## Glycolytic and citric acid cycle metabolites in Vibrio cholerae wild type, vcdRP and gltA mutants in exponential and stationary phase

VcdRP is a dual-function small RNA of Vibrio cholerae. Its base-pairing part, VcdR, represses carbon (sugar) uptake, and it also encodes a 29-amino-acid protein, VcdP, which binds citrate synthase (GltA), the first enzyme of the citric acid cycle, and raises its activity. Wild-type cells, deletion mutants lacking vcdRP or gltA, and mutants carrying plasmids that re-express VcdRP or only VcdP were grown in LB to exponential phase (OD600 0.5) or overnight to stationary phase. Cells were quenched in cold methanol and their extracts were measured by targeted ion-pair LC-MS/MS for sugar phosphates, organic acids and related amino acids.

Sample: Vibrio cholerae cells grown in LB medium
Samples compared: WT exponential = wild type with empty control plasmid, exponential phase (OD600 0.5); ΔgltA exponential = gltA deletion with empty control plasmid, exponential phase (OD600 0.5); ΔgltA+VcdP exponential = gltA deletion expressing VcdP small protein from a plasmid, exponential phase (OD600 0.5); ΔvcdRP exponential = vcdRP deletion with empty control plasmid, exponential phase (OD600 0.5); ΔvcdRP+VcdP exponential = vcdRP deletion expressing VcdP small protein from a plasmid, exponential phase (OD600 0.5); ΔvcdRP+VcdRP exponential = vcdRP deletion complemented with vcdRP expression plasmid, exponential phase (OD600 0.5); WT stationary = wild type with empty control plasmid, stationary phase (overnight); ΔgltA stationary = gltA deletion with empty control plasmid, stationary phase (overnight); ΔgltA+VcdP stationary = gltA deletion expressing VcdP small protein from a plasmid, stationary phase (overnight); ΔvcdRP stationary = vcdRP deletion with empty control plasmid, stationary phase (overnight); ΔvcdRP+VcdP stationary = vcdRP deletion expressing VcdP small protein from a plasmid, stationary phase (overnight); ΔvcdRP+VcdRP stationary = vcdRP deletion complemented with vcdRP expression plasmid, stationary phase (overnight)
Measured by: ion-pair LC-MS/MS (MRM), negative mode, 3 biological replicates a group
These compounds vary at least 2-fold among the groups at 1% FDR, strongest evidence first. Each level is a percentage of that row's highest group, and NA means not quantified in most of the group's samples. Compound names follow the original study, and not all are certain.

molecule,WT exponential,ΔgltA exponential,ΔgltA+VcdP exponential,ΔvcdRP exponential,ΔvcdRP+VcdP exponential,ΔvcdRP+VcdRP exponential,WT stationary,ΔgltA stationary,ΔgltA+VcdP stationary,ΔvcdRP stationary,ΔvcdRP+VcdP stationary,ΔvcdRP+VcdRP stationary
Phosphoenolpyruvic acid,<1,2,3,4,2,4,100,80,81,67,96,93
Citric acid,48,68,55,58,100,56,3,2,2,4,5,3
Lactic acid,79,94,88,86,100,84,6,2,3,3,3,2
Malic acid,72,90,87,76,100,56,2,6,6,6,6,4
Glutamic acid,69,93,77,78,100,81,26,13,11,19,84,20
Glutamine,13,13,20,27,24,27,100,83,67,77,57,66
Glucose 6-phosphate,18,28,15,17,27,76,36,49,55,89,87,100
Pyruvic acid,36,57,15,100,30,4,16,13,12,23,24,17
Succinic acid,67,61,66,72,100,69,24,7,6,22,23,23
cis-Aconitic acid,37,61,43,56,72,61,100,16,7,89,27,72
Asparagine,49,100,67,41,100,20,37,38,29,35,29,33

Growth phase separates the samples more strongly than genotype does. Phosphoenolpyruvate and glutamine peak in stationary-phase cells, while citrate, malate, succinate and lactate are highest during exponential growth. Citrate remains detectable in gltA deletion cells at wild-type-like levels, possibly from uptake from the medium or another citrate-forming enzyme, so citrate alone is a weak readout of GltA activity here.